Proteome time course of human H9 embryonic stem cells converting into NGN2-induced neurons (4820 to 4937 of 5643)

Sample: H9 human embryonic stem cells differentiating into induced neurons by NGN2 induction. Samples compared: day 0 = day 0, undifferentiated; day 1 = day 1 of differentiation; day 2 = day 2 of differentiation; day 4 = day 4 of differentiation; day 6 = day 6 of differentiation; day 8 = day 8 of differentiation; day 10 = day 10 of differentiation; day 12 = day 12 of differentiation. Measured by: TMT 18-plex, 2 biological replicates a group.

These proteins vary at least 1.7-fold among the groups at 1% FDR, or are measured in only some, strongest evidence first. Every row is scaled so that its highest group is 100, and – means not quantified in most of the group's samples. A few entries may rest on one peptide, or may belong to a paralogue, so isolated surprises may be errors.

gene_name,protein_name,day 0,day 1,day 2,day 4,day 6,day 8,day 10,day 12
BUD31,Protein BUD31 homolog,56,40,42,51,37,77,100,79
MIIP,Migration and invasion-inhibitory protein,100,53,44,52,56,74,70,72
TEX10,Testis-expressed protein 10,100,83,72,81,83,60,56,68
MAX,Protein max,83,64,57,77,74,100,96,93
STRIP2,Striatin-interacting protein 2,49,71,100,84,79,80,74,61
HSPG2,Basement membrane-specific heparan sulfate proteoglycan core protein,50,88,44,78,70,100,84,56
ACTR3,Actin-related protein 3,50,64,65,60,54,92,100,97
RPS12,Small ribosomal subunit protein eS12,100,94,81,64,54,59,58,56
MCM2,DNA replication licensing factor MCM2,85,100,92,69,64,67,58,53
SPATA33,Spermatogenesis-associated protein 33,51,45,39,72,100,70,63,89
HERC1,Probable E3 ubiquitin-protein ligase HERC1,57,62,71,73,70,89,100,100
VIPAS39,Spermatogenesis-defective protein 39 homolog,57,62,76,100,94,100,99,93
ALDH7A1,Alpha-aminoadipic semialdehyde dehydrogenase,55,62,100,91,87,89,86,79
UBE2T,Ubiquitin-conjugating enzyme E2 T,81,98,100,53,60,60,69,58
ANP32E,Acidic leucine-rich nuclear phosphoprotein 32 family member E,67,49,51,56,55,91,100,58
ABI1,Abl interactor 1,85,86,92,100,99,57,52,82
TRIM71,E3 ubiquitin-protein ligase TRIM71,100,66,58,64,60,60,57,56
NSRP1,Nuclear speckle splicing regulatory protein 1,69,60,69,90,100,51,63,84
METTL17,"Ribosome assembly protein METTL17, mitochondrial",100,88,78,82,62,47,44,42
DYRK1A,Dual specificity tyrosine-phosphorylation-regulated kinase 1A,57,64,64,75,94,93,94,100
LIG1,DNA ligase 1,89,69,89,100,86,61,67,57
CCNYL1,Cyclin-Y-like protein 1,73,94,100,85,67,51,55,69
KHDRBS1,"KH domain-containing, RNA-binding, signal transduction-associated protein 1",100,47,47,52,53,67,71,66
TMEM53,Transmembrane protein 53,39,71,100,82,74,69,74,79
RNPS1,RNA-binding protein with serine-rich domain 1,100,50,47,53,60,44,59,69
IFT25,Intraflagellar transport protein 25 homolog,53,61,82,84,88,88,100,96
JADE3,Protein Jade-3,100,96,56,61,59,63,56,49
BCHE,Cholinesterase,58,57,51,81,77,95,98,100
KATNAL2,Katanin p60 ATPase-containing subunit A-like 2,100,62,60,44,48,49,60,50
GLT8D1,Glycosyltransferase 8 domain-containing protein 1,49,64,100,73,67,65,78,71
DMAC1,Distal membrane-arm assembly complex protein 1,100,72,51,77,62,59,58,57
NAMPT,Nicotinamide phosphoribosyltransferase,100,78,66,75,68,68,59,56
KDM5B,Lysine-specific demethylase 5B,77,96,55,60,62,100,91,92
DNAJC4,DnaJ homolog subfamily C member 4,100,72,53,49,46,64,65,71
AGRN,Agrin,62,54,57,100,84,57,63,60
ARHGAP5,Rho GTPase-activating protein 5,56,69,71,100,90,77,74,65
MADD,MAP kinase-activating death domain protein,55,62,87,76,75,86,97,100
KIF16B,Kinesin-like protein KIF16B,68,81,100,79,64,56,55,52
AGTPBP1,Cytosolic carboxypeptidase 1,80,70,65,57,65,86,97,100
ATP13A3,Polyamine-transporting ATPase 13A3,88,100,66,57,60,75,87,60
SNCA,Alpha-synuclein,53,76,97,100,77,70,76,76
MYL6,Myosin light polypeptide 6,53,82,55,59,67,100,94,80
AMZ2,Archaemetzincin-2,52,57,70,100,72,71,76,67
XPO5,Exportin-5,100,77,63,70,71,59,55,62
PRC1,Protein regulator of cytokinesis 1,100,73,87,52,70,53,62,63
TCF3,Transcription factor E2-alpha,57,83,100,68,79,68,60,61
ITFG2,KICSTOR complex protein ITFG2,53,43,43,57,59,100,81,67
DPCD,Protein DPCD,99,66,55,82,94,100,93,92
SUGP2,SURP and G-patch domain-containing protein 2,63,57,61,68,83,81,93,100
TANC1,Protein TANC1,56,84,91,100,88,89,89,86
GDE1,Glycerophosphodiester phosphodiesterase 1,64,62,56,58,63,85,100,89
HYCC1,Hyccin,100,70,88,80,67,63,54,49
PCBD1,Pterin-4-alpha-carbinolamine dehydratase,73,53,64,88,100,84,84,80
SUZ12,Polycomb protein SUZ12,82,100,77,66,58,61,53,53
FNTB,Protein farnesyltransferase subunit beta,61,53,67,76,80,92,100,96
ATRN,Attractin,57,61,72,78,83,83,100,91
NPEPPS,Puromycin-sensitive aminopeptidase,57,68,87,100,96,92,84,80
BLMH,Bleomycin hydrolase,52,62,93,100,96,86,95,93
PPP4R4,Serine/threonine-protein phosphatase 4 regulatory subunit 4,63,65,100,69,59,56,72,79
SNX14,Sorting nexin-14,54,65,79,76,85,88,97,100
MACF1,"Microtubule-actin cross-linking factor 1, isoforms 1/2/3/4/5",55,74,88,100,82,77,74,74
TMEM109,Voltage-gated monoatomic cation channel TMEM109,98,95,100,86,87,71,58,53
NAB2,NGFI-A-binding protein 2,60,52,68,78,79,90,100,91
ZNF638,Zinc finger protein 638,100,80,67,77,71,54,53,63
HECTD3,E3 ubiquitin-protein ligase HECTD3,55,81,100,81,75,79,81,82
PHTF2,Protein PHTF2,52,48,51,61,79,76,86,100
ATP1A1,Sodium/potassium-transporting ATPase subunit alpha-1,86,100,97,78,69,53,62,62
GOLGA7B,Golgin subfamily A member 7B,50,60,63,61,65,87,100,96
CD63,CD63 antigen,54,100,95,67,67,40,43,54
MMTAG2,Multiple myeloma tumor-associated protein 2,100,64,49,61,60,81,74,68
HPCAL1,Hippocalcin-like protein 1,48,41,53,53,69,66,77,100
GOT1,"Aspartate aminotransferase, cytoplasmic",63,79,100,74,56,66,67,62
RAB3C,Ras-related protein Rab-3C,66,81,87,54,61,81,95,100
DIPK1A,Divergent protein kinase domain 1A,55,77,100,60,43,47,39,35
ADAT1,tRNA-specific adenosine deaminase 1,46,65,68,80,86,100,97,89
TSR2,Pre-rRNA-processing protein TSR2 homolog,100,88,72,57,59,57,62,67
VAC14,Protein VAC14 homolog,53,58,69,76,74,89,94,100
SNX25,Sorting nexin-25,56,67,81,72,83,97,100,95
MNS1,Meiosis-specific nuclear structural protein 1,100,51,47,64,60,34,63,46
ABL1,Tyrosine-protein kinase ABL1,69,78,88,91,92,54,61,100
FOXRED1,FAD-dependent oxidoreductase domain-containing protein 1,100,74,84,79,71,62,64,57
BORCS6,BLOC-1-related complex subunit 6,45,64,73,72,74,87,89,100
GNG5,Guanine nucleotide-binding protein G(I)/G(S)/G(O) subunit gamma-5,67,80,98,100,91,50,49,52
TMX2,Thioredoxin-related transmembrane protein 2,100,86,84,58,51,64,62,65
QTRT2,Queuine tRNA-ribosyltransferase accessory subunit 2,100,69,54,51,57,71,68,64
CACTIN,Splicing factor Cactin,100,78,82,87,94,55,53,77
SIRT4,"NAD-dependent protein lipoamidase sirtuin-4, mitochondrial",39,65,100,70,70,57,47,49
MERTK,Tyrosine-protein kinase Mer,89,93,100,99,85,75,55,48
GAB1,GRB2-associated-binding protein 1,55,71,81,88,90,87,92,100
RELL1,RELT-like protein 1,45,62,81,97,100,79,72,78
FRA10AC1,Protein FRA10AC1,51,64,78,100,82,76,71,72
ELF1,ETS-related transcription factor Elf-1,44,100,86,80,68,55,58,49
TNPO2,Transportin-2,49,57,60,61,70,72,77,100
GINS4,DNA replication complex GINS protein SLD5,93,94,100,80,78,73,65,53
RGPD3,RanBP2-like and GRIP domain-containing protein 3,100,86,42,77,67,75,76,98
TOR3A,Torsin-3A,84,92,100,91,78,66,56,67
SYF2,Pre-mRNA-splicing factor SYF2,100,67,67,78,77,52,56,66
GNE,Bifunctional UDP-N-acetylglucosamine 2-epimerase/N-acetylmannosamine kinase,57,77,88,76,81,97,100,91
SMIM12,Small integral membrane protein 12,61,100,92,85,94,47,45,89
PGRMC1,Membrane-associated progesterone receptor component 1,48,70,68,55,74,100,92,81
DHPS,Deoxyhypusine synthase,100,72,70,56,57,68,80,78
ATG101,Autophagy-related protein 101,100,73,61,51,55,62,61,62
ATF7IP2,Activating transcription factor 7-interacting protein 2,100,66,61,45,51,47,41,44
FIS1,Mitochondrial fission 1 protein,51,51,53,67,66,83,100,87
ATP6V1D,V-type proton ATPase subunit D,59,57,60,69,75,85,89,100
JPT2,Jupiter microtubule associated homolog 2,56,100,86,77,89,83,85,87
MRPS35,Small ribosomal subunit protein mS35,100,63,62,62,55,76,79,53
SEMA4C,Semaphorin-4C,100,56,66,79,80,81,82,77
TERF2,Telomeric repeat-binding factor 2,51,60,70,72,79,94,96,100
DCP1A,mRNA-decapping enzyme 1A,68,55,58,56,69,90,100,88
PITPNM1,Membrane-associated phosphatidylinositol transfer protein 1,100,81,72,51,56,58,55,43
ZMYM1,Zinc finger MYM-type protein 1,100,96,80,77,78,63,51,51
RNF169,E3 ubiquitin-protein ligase RNF169,100,69,54,67,58,56,49,49
RACK1,Small ribosomal subunit protein RACK1,100,100,86,66,57,69,66,62
MMP2,72 kDa type IV collagenase,100,56,50,78,83,94,98,93
SAMM50,Sorting and assembly machinery component 50 homolog,55,71,74,80,77,100,100,97
METTL5,rRNA N(6)-adenosine-methyltransferase METTL5,100,81,67,64,60,62,58,56
RBM10,RNA-binding protein 10,68,56,65,76,79,83,94,100